Title: Proteome of Pseudomonas putida KT2440 isoprenol-producing strains carrying different multiplexed CRISPRi guide arrays (1 to 109 of 1315)

Pseudomonas putida KT2440 was engineered to make isoprenol, a precursor to a sustainable aviation fuel blendstock. Each strain also carries a CRISPR interference array, in which guide RNAs direct a catalytically dead Cas nuclease to block transcription of chosen genes. The genes are named by locus tag and were picked by heuristics and genome-scale metabolic modelling; they include an acyl-CoA dehydrogenase (PP_0368) and respiratory and central-carbon genes. Whole-cell protein from each strain and from a control strain was compared.

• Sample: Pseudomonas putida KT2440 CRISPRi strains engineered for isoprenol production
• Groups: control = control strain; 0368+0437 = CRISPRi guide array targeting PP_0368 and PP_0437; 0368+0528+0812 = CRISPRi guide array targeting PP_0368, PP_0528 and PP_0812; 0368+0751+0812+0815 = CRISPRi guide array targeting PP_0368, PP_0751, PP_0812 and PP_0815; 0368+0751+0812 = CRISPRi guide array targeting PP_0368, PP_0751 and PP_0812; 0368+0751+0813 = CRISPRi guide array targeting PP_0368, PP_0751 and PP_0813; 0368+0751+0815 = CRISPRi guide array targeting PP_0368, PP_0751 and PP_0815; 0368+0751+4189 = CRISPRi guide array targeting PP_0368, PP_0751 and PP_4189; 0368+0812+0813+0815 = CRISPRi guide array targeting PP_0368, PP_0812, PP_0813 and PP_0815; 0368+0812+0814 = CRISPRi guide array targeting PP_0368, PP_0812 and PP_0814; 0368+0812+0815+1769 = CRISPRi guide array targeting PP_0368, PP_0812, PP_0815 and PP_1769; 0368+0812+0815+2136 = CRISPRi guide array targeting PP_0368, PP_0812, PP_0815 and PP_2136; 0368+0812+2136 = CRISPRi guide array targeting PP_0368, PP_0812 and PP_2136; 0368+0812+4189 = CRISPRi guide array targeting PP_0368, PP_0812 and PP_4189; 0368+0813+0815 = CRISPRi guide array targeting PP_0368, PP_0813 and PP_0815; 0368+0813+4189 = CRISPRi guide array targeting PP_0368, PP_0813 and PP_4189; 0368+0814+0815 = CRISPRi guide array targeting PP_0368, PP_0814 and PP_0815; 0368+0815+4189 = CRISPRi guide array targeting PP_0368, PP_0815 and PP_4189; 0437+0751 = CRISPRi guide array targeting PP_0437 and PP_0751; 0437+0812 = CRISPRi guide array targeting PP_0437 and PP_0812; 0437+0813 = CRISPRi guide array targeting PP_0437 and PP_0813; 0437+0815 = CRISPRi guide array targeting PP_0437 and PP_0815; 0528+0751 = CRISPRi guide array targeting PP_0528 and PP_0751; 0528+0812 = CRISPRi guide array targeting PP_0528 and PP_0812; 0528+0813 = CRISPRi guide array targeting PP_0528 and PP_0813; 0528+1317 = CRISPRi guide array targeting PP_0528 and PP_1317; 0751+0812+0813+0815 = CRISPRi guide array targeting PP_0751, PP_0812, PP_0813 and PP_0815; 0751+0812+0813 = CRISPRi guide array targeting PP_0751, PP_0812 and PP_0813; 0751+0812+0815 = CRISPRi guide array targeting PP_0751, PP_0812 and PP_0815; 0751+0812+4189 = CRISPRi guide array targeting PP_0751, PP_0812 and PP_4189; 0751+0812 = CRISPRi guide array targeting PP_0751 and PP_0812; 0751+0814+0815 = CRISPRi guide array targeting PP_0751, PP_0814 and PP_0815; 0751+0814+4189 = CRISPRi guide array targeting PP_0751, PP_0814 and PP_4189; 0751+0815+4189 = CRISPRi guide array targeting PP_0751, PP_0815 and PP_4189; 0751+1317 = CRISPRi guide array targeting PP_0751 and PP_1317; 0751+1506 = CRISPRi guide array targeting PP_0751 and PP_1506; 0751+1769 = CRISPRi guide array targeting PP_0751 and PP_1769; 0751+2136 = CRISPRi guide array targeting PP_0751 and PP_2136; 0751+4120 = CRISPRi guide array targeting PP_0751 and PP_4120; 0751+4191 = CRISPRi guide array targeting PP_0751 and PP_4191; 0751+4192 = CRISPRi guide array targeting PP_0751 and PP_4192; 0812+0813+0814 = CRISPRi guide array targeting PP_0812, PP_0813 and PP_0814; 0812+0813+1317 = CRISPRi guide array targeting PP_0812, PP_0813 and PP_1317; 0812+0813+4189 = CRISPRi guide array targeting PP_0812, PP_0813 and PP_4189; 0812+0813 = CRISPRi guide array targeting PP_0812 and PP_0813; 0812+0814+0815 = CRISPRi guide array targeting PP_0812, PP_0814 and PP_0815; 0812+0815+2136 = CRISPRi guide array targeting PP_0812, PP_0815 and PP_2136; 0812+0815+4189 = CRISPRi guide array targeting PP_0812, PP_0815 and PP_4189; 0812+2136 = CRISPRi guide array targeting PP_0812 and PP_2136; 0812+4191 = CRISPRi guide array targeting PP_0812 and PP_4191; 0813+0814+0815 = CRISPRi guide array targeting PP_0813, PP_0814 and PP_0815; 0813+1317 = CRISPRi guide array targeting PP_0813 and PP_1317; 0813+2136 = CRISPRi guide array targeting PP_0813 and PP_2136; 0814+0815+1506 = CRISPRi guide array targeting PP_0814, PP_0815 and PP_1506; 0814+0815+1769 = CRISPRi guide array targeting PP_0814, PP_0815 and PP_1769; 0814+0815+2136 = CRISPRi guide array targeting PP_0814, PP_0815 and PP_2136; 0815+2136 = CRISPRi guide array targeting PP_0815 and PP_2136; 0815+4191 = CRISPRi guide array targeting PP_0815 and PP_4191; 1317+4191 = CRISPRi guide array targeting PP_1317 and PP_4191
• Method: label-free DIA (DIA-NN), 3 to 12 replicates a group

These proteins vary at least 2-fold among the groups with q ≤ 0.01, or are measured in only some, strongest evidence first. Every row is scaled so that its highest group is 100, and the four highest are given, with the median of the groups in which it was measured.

• aldB-II (Aldehyde dehydrogenase) — 0528+1317 (100), 0528+0813 (79), 0528+0751 (77), 0813+1317 (67), median of 58 (4)
• PP_2006 (TULIP family P47-like protein) — 0368+0751+0815 (100), 0812+0814+0815 (92), 0813+0814+0815 (87), 0368+0812+0813+0815 (86), median of 57 (15)
• mqo1 (Probable malate:quinone oxidoreductase 1) — 0815+4191 (100), 1317+4191 (91), 0751+4120 (90), 0368+0812+0814 (89), median of 59 (52)
• fpvA (Outer membrane ferripyoverdine receptor FpvA, TonB-dependent) — 0368+0812+4189 (100), 0368+0813+0815 (90), 0368+0815+4189 (82), 0751+0812+4189 (80), median of 55 (35)
• PP_0354 (CBS domain protein) — 0751+0812+0815 (100), 0751+0812+0813 (67), 0368+0751+0813 (56), 0814+0815+1769 (45), median of 58 (22)
• fadB (Fatty acid oxidation complex subunit alpha) — 0368+0437 (100), 0368+0528+0812 (90), 0368+0812+0815+1769 (88), 0368+0813+4189 (86), median of 58 (34)
• fadA (3-ketoacyl-CoA thiolase) — 0368+0437 (100), 0368+0812+0815+1769 (93), 0368+0528+0812 (86), 0368+0815+4189 (86), median of 56 (39)
• cyoB (Cytochrome bo(3) ubiquinol oxidase subunit 1) — 0368+0751+0815 (100), 0751+1506 (90), 0751+4191 (87), 0368+0812+0815+1769 (86), median of 48 (48)
• PP_0368 (Acyl-CoA dehydrogenase) — 0814+0815+2136 (100), 0812+2136 (92), 0812+0815+2136 (80), 0813+2136 (79), median of 58 (23)
• PP_3775 (Sarcosine oxidase) — 0814+0815+1506 (100), 0368+0815+4189 (65), 0528+0813 (53), 0812+0815+4189 (49), median of 59 (17)
• pntAA (proton-translocating NAD(P)(+) transhydrogenase) — 0528+0812 (100), 0368+0528+0812 (80), 0812+0813+1317 (74), 0528+0813 (74), median of 59 (15)
• pntB (NAD(P) transhydrogenase subunit beta) — 0368+0528+0812 (100), 0528+0812 (99), 0812+0813+1317 (86), 0812+0813+0814 (85), median of 52 (17)
• recN (DNA repair protein RecN) — 0528+0751 (100), 0528+1317 (76), 0751+0814+4189 (67), 0368+0751+4189 (55), median of 59 (30)
• PP_3784 (Chorismatase FkbO/Hyg5-like N-terminal domain-containing protein) — 0814+0815+1506 (100), 0368+0815+4189 (94), 0814+0815+2136 (63), 0812+0815+4189 (59), median of 41 (3)
• proC (Pyrroline-5-carboxylate reductase) — 0814+0815+1506 (100), 0814+0815+2136 (78), 0368+0815+4189 (74), 0368+0812+0813+0815 (65), median of 59 (22)
• cyoA (Ubiquinol oxidase subunit 2) — 0751+4191 (100), 0751+1506 (100), 0751+4120 (94), 0751+4192 (91), median of 54 (22)
• capB (Cold shock protein CapB) — 0751+1317 (100), 0751+2136 (62), 0437+0751 (60), 0751+1769 (43), median of 59 (13)
• PP_2379 (Cytochrome oxidase biogenesis protein) — 0751+0812+0815 (100), 0368+0812+0815+2136 (74), 0368+0751+0812 (70), 0368+0751+0812+0815 (69), median of 48 (41)
• aceA (Isocitrate lyase) — 0528+0813 (100), 0528+1317 (91), 0528+0751 (91), 0813+1317 (89), median of 59 (13)
• PP_4554 (Activator of Hsp90 ATPase homologue 1-like C-terminal domain-containing protein) — 0751+0812+0815 (100), 0751+0812 (84), 0751+0812+0813 (74), 0812+0815+4189 (58), median of 59 (34)
• gdhA (Glutamate dehydrogenase) — 0814+0815+1506 (100), 0368+0812+0815+2136 (97), 0368+0812+2136 (96), 0812+0815+2136 (93), median of 59 (59)
• acnA-I (Aconitate hydratase) — 0751+0812+0813 (100), 0812+0814+0815 (88), 0813+0814+0815 (82), 0437+0815 (78), median of 59 (50)
• PP_1389 (Oxaloacetate decarboxylase) — 0815+2136 (100), 0814+0815+1506 (81), 0368+0814+0815 (79), 0368+0751+0815 (70), median of 57 (18)
• PP_3431 (D-lactate dehydratase) — 0814+0815+1506 (100), 0815+4191 (55), 0812+0814+0815 (48), 0813+0814+0815 (46), median of 59 (22)
• fumC-I (Fumarate hydratase class II) — 0528+0751 (100), 0751+0812+4189 (93), 0368+0812+4189 (83), 0437+0813 (59), median of 41 (18)
• phnX (Phosphonoacetaldehyde hydrolase) — 0528+0751 (100), 0751+0814+4189 (97), 0751+0812 (78), 0368+0751+0815 (77), median of 57 (33)
• ygaU (Regulator of murein cross-linking) — 0814+0815+1506 (100), 0813+0814+0815 (100), 0368+0751+0815 (92), 0812+0814+0815 (91), median of 59 (36)
• kguE (Epimerase) — 0751+2136 (100), 0751+1317 (90), 0751+1769 (81), 0751+1506 (78), median of 59 (34)
• PP_1246 (Uncharacterized protein) — 0368+0751+4189 (100), 0368+0815+4189 (94), 0368+0812+4189 (84), 0751+4192 (80), median of 59 (50)
• mmsA-II (methylmalonate-semialdehyde dehydrogenase (CoA acylating)) — 0528+1317 (100), 0528+0813 (95), 0751+4120 (92), 0751+1769 (84), median of 59 (45)
• PP_4555 (YCII-related domain-containing protein) — 0751+0812+0815 (100), 0751+0812 (85), 0368+0751+0813 (66), 0437+0812 (60), median of 59 (32)
• PP_0763 (Medium-chain-fatty-acid CoA ligase) — 0812+0814+0815 (100), 0813+0814+0815 (93), 0814+0815+1506 (89), 0812+0815+4189 (87), median of 59 (56)
• pqqC (Pyrroloquinoline-quinone synthase) — 0528+1317 (100), 0751+1506 (81), 0528+0813 (65), 0528+0751 (65), median of 59 (20)
• PP_0765 (Adhesin) — 0368+0815+4189 (100), 0813+0814+0815 (93), 0812+0814+0815 (81), 0751+0815+4189 (72), median of 59 (34)
• cti (Esterified fatty acid cis/trans isomerase) — 0751+0812+0815 (100), 0751+0812+0813 (98), 0751+4120 (76), 0368+0751+0813 (74), median of 59 (28)
• PP_2380 (Transporter) — 0368+0814+0815 (100), 0437+0812 (97), 0528+0812 (93), 0528+0813 (90), median of 59 (59)
• PP_0619 (Branched-chain amino acid ABC transporter, periplasmic amino acid-binding protein) — 0751+0812+0815 (100), 0751+4120 (50), 0751+0812+0813 (45), 0751+0812 (42), median of 57 (13)
• dadA2 (D-amino acid dehydrogenase 2) — 0528+1317 (100), 0751+0812 (92), 0437+0751 (86), 0751+1506 (67), median of 54 (21)
• PP_1502 (OmpA family protein) — 1317+4191 (100), 0751+4192 (99), 0368+0751+4189 (99), 0751+4191 (99), median of 59 (28)
• rbsB (Ribose ABC transporter, periplasmic ribose-binding subunit) — 0528+0813 (100), 0528+1317 (92), 0528+0812 (88), 0813+2136 (85), median of 59 (31)
• pqqB (Coenzyme PQQ synthesis protein B) — 0528+1317 (100), 0528+0813 (74), 0528+0751 (66), 0751+0812+0815 (63), median of 58 (18)
• PP_4310 (Hydantoin racemase) — 0814+0815+1506 (100), 0368+0812+0815+2136 (87), 0815+2136 (69), 0751+0815+4189 (68), median of 58 (44)
• PP_4975 (Long-chain acyl-CoA thioester hydrolase family protein) — 0751+0812+0815 (100), 0751+0812+0813 (70), 0368+0751+0813 (52), 0751+4120 (50), median of 59 (23)
• PP_4911 (ABC-type transport auxiliary lipoprotein component domain-containing protein) — 0368+0751+4189 (100), 0751+4192 (92), 0751+1317 (86), 0437+0751 (82), median of 57 (34)
• PP_0544 (Arginine/agmatine antiporter) — 0812+0814+0815 (100), 0813+0814+0815 (95), 0751+4191 (84), 0368+0812+0813+0815 (76), median of 59 (48)
• PP_2233 (Hydrolase, isochorismatase family) — 0751+4192 (100), 1317+4191 (79), 0751+4191 (71), 0751+1506 (66), median of 59 (24)
• pcaR (Transcription regulatory protein (Pca regulon)) — 0751+4192 (100), 0815+4191 (84), 1317+4191 (81), 0751+2136 (80), median of 59 (47)
• PP_0333 (Putative ATP-dependent zinc protease domain-containing protein) — 0751+0812+0815 (100), 0751+4120 (93), 0751+0812+0813 (87), 0751+1506 (72), median of 58 (28)
• PP_3383 (Gluconate 2-dehydrogenase flavoprotein subunit) — 0814+0815+1506 (100), 0812+4191 (55), 0815+4191 (54), 0751+1506 (47), median of 59 (31)
• yfhM (Alpha-2-macroglobulin) — 0751+0812+0813 (100), 0814+0815+1506 (90), 0815+4191 (88), 0751+0812+0815 (83), median of 59 (46)
• phnW (2-aminoethylphosphonate--pyruvate transaminase) — 0528+0751 (100), 0368+0751+0815 (100), 0368+0751+0812+0815 (87), 0751+0812 (80), median of 57 (44)
• ndh (NADH dehydrogenase) — 0751+4120 (100), 0368+0751+0812 (88), 0751+0812 (79), 0368+0751+0813 (79), median of 59 (38)
• emrA (Multidrug efflux transport system-membrane fusion protein) — 0751+2136 (100), control (89), 0751+1317 (86), 0368+0812+0815+1769 (83), median of 49 (6)
• PP_1291 (PhoH family protein) — 0751+1317 (100), 0368+0751+4189 (98), 0368+0751+0815 (80), 0437+0751 (76), median of 59 (50)
• gcvP1 (Glycine dehydrogenase (decarboxylating) 1) — 0751+1317 (100), 0751+2136 (93), 0812+4191 (72), 0751+4120 (69), median of 54 (22)
• petC (Ubiquinol--cytochrome c reductase, cytochrome c1) — 0812+0813 (100), 0812+0814+0815 (93), 0812+0815+4189 (87), 0751+0812+0815 (86), median of 59 (61)
• PP_1157 (Acetolactate synthase) — 0368+0751+4189 (100), 0751+4192 (62), 0751+4191 (40), 0368+0812+2136 (35), median of 59 (16)
• fusB (Elongation factor G 2) — 0368+0813+0815 (100), 0368+0751+0815 (96), 0437+0815 (91), 0368+0814+0815 (85), median of 59 (35)
• fliD (Flagellar hook-associated protein 2) — 0751+0812+0813+0815 (100), 0437+0751 (91), 0751+0812+0813 (85), 0751+0812+0815 (84), median of 59 (52)
• ccoP-II (Cbb3-type cytochrome c oxidase subunit) — 0368+0812+0814 (100), 0528+0813 (98), 0812+0815+4189 (97), 0812+0813+4189 (93), median of 56 (50)
• nrdB (Ribonucleoside-diphosphate reductase subunit beta) — 0751+1317 (100), 0751+2136 (91), 0368+0813+4189 (71), control (69), median of 59 (40)
• PP_1635 (DNA-binding response regulator) — 0751+0812+0815 (100), 0751+0812+0813 (55), 0751+4120 (53), 0814+0815+1769 (51), median of 59 (25)
• deaD (ATP-dependent RNA helicase DeaD) — control (100), 0751+1317 (93), 0751+1506 (90), 0812+4191 (89), median of 59 (40)
• PP_3108 (Rhs-related protein) — 0368+0813+0815 (100), 0368+0812+0815+2136 (100), 0814+0815+1506 (92), 0368+0812+0813+0815 (90), median of 59 (43)
• cspD (Cold shock-like protein CspD) — 0812+0813+4189 (100), 0368+0812+0814 (99), 0368+0813+4189 (98), 0368+0751+0812 (98), median of 59 (18)
• PP_2663 (GfdT protein) — 0528+1317 (100), 0528+0751 (80), 0528+0813 (76), 0751+1506 (63), median of 34 (14)
• mmsB (3-hydroxyisobutyrate dehydrogenase) — 0528+1317 (100), 0751+4120 (94), 0812+0813+0814 (84), 0812+0813+1317 (79), median of 59 (40)
• PP_2792 (DUF6285 domain-containing protein) — 0368+0751+0815 (100), 0813+0814+0815 (78), 0368+0813+0815 (77), 0812+0814+0815 (74), median of 58 (36)
• ibpA (Small heat shock protein IbpA) — 0751+2136 (100), 0528+0751 (88), 0528+0812 (83), 0813+1317 (81), median of 58 (57)
• PP_5700 (Ribosomal subunit interface protein) — 0751+1317 (100), 0437+0751 (92), 0751+1769 (61), 0751+2136 (59), median of 43 (21)
• PP_2794 (Oxidoreductase, short chain dehydrogenase/reductase family) — 0368+0751+0815 (100), 0813+0814+0815 (92), 0814+0815+1506 (92), 0815+2136 (86), median of 58 (41)
• hpd (4-hydroxyphenylpyruvate dioxygenase) — 0814+0815+1506 (100), 0815+4191 (87), 0751+1769 (73), control (67), median of 59 (40)
• PP_2791 (Aminoglycoside phosphotransferase) — 0368+0751+0815 (100), 0813+0814+0815 (96), 0368+0814+0815 (87), 0812+0814+0815 (87), median of 58 (46)
• rfbC (dTDP-4-dehydrorhamnose 3,5-epimerase) — 0368+0813+4189 (100), 0751+2136 (85), 0813+2136 (78), 0368+0812+2136 (75), median of 58 (32)
• oprB-I (Carbohydrate-selective porin) — 0528+0813 (100), 0368+0528+0812 (80), 0528+1317 (79), 0528+0751 (78), median of 59 (31)
• bktB (Beta-ketothiolase BktB) — 0815+4191 (100), 0751+0814+4189 (100), 0751+0812+0813 (99), 0368+0813+0815 (93), median of 59 (58)
• gtsC (Mannose/glucose ABC transporter, permease protein) — 0528+0812 (100), 0528+0813 (100), 0368+0528+0812 (95), 0812+0813+0814 (88), median of 59 (40)
• katG (Catalase-peroxidase) — 0751+0812+0813 (100), 0437+0815 (85), 0528+1317 (83), 0437+0813 (83), median of 59 (56)
• PP_2144 (Transcriptional regulator, TetR family) — 0368+0812+2136 (100), 0812+0815+2136 (85), 0368+0812+0815+2136 (80), 0368+0751+4189 (77), median of 59 (26)
• gnuK (Gluconokinase) — 0368+0528+0812 (100), 0751+1506 (93), 0815+4191 (89), 0812+4191 (89), median of 59 (45)
• pqqE (PqqA peptide cyclase) — 0528+1317 (100), 0528+0751 (83), 0751+1506 (65), 0528+0813 (57), median of 39 (16)
• lipA (Lipoyl synthase) — 0751+1317 (100), 0751+2136 (98), 0437+0751 (82), 0751+0812 (73), median of 58 (29)
• PP_4856 (Bacterioferritin) — 1317+4191 (100), 0368+0751+4189 (89), 0751+4191 (82), control (79), median of 59 (15)
• PP_2528 (O-acetylhomoserine (Thiol)-lyase) — 0368+0751+0815 (100), 0368+0813+0815 (97), 0368+0812+0813+0815 (94), 0368+0812+0815+2136 (93), median of 59 (54)
• aspA (Aspartate ammonia-lyase) — 0815+2136 (100), 0437+0813 (97), 0814+0815+1506 (94), 0368+0812+0815+2136 (86), median of 58 (38)
• PP_3288 (Universal stress protein family) — 0751+0812+0813 (100), 0815+4191 (88), 0814+0815+1769 (87), 0751+4120 (74), median of 59 (33)
• PP_2130 (Soluble lytic transglycosylase) — 0751+0812+0813 (100), 0815+2136 (98), 0368+0751+0815 (87), 0751+4191 (85), median of 51 (42)
• fadH (2,4-dienoyl-CoA reductase) — 0814+0815+2136 (100), 0815+2136 (85), 0812+0815+2136 (79), 0812+2136 (74), median of 56 (10)
• petA (Ubiquinol-cytochrome c reductase iron-sulfur subunit) — 0751+0812+0815 (100), 0528+0813 (99), 0368+0528+0812 (94), 0812+0813 (94), median of 55 (73)
• kguK (2-ketogluconokinase) — 0751+1317 (100), 0751+2136 (99), 0751+1506 (94), 0751+1769 (93), median of 59 (49)
• ansB (Glutaminase-asparaginase) — 0814+0815+1506 (100), 0815+2136 (83), 0812+0814+0815 (80), 0368+0751+0815 (75), median of 59 (33)
• dadX (Alanine racemase, catabolic) — 0751+4120 (100), 0814+0815+1769 (94), 0437+0751 (92), 0528+1317 (82), median of 54 (25)
• PP_3924 (SCP2 domain-containing protein) — 0813+2136 (100), 0812+2136 (87), 0751+2136 (86), 0368+0812+2136 (86), median of 59 (30)
• icd (Isocitrate dehydrogenase) — 0751+0812+0813 (100), 0814+0815+1769 (88), 0437+0813 (85), 0751+0812+0815 (80), median of 59 (51)
• pvdM (Dipeptidase) — 0368+0812+4189 (100), 0751+0812+4189 (95), 0437+0813 (76), 0368+0815+4189 (62), median of 30 (17)
• sucD (Succinate--CoA ligase) — 0437+0751 (100), 0751+1317 (78), 0528+0751 (75), 0751+2136 (74), median of 59 (30)
• PP_1418 (Tricarboxylate transport protein TctC) — 0814+0815+1769 (100), 0815+4191 (87), 0751+0812+0813 (50), 0813+2136 (42), median of 36 (7)
• valS (Valine--tRNA ligase) — 0751+1506 (100), 0368+0528+0812 (97), 0368+0813+4189 (89), 0812+0813+0814 (85), median of 59 (75)
• tonB (Protein TonB) — 0528+0751 (100), 0751+0812+4189 (90), 0368+0813+0815 (89), 0368+0812+4189 (89), median of 54 (47)
• gtsB (Mannose/glucose ABC transporter, permease protein) — 0528+0813 (100), 0368+0528+0812 (93), 0812+0813+0814 (88), 0528+0751 (81), median of 59 (48)
• potF-IV (Putrescine-binding periplasmic protein) — 0751+4120 (100), 0751+0812+0813 (97), 0751+1506 (97), 0751+0812+0815 (90), median of 57 (16)
• hprA (Glycerate dehydrogenase) — 0437+0815 (100), 0812+0814+0815 (98), 0751+0812+0815 (96), 0815+2136 (87), median of 57 (41)
• PP_1262 (LysR family transcriptional regulator) — 0751+0812+0815 (100), 0751+4120 (46), 0751+0812+0813 (44), 0751+0812+0813+0815 (42), median of 59 (21)
• hmgB (fumarylacetoacetase) — control (100), 0751+0812+0813 (95), 0368+0812+0813+0815 (88), 0368+0812+0815+1769 (88), median of 59 (66)
• ptxD (Phosphonate dehydrogenase) — 0751+1317 (100), control (86), 0751+1769 (85), 0814+0815+1769 (73), median of 59 (48)
• PP_4448 (Helicase HerA central domain-containing protein) — 0814+0815+1506 (100), 0368+0528+0812 (90), 0528+0813 (87), 0812+0813 (81), median of 59 (63)
• fdoG (Formate dehydrogenase-O major subunit) — 0751+0812+0815 (100), 0368+0751+0815 (95), 0812+0814+0815 (95), 0437+0815 (94), median of 59 (62)
• PP_3491 (3-hydroxyisobutyryl-CoA hydrolase) — 0368+0528+0812 (100), 0815+4191 (95), 0751+1506 (71), 0814+0815+1506 (71), median of 58 (28)
• PP_3950 (Methyl-accepting chemotaxis transducer) — 0368+0814+0815 (100), 0751+0812+0813 (91), 0813+0814+0815 (90), 0368+0813+0815 (89), median of 58 (40)

Several top proteins are the CRISPRi targets themselves or their pathway partners: cytochrome bo3 oxidase subunits, malate:quinone oxidoreductase, the PP_0368 acyl-CoA dehydrogenase and the fatty-acid oxidation enzymes FadB and FadA. Each of these peaks in a strain whose guide array does not target it, which fits repression lowering the level wherever the gene is targeted. With this many closely related strains, the single strain where a protein peaks often differs only slightly from the others, so knockdowns are better read as the low values.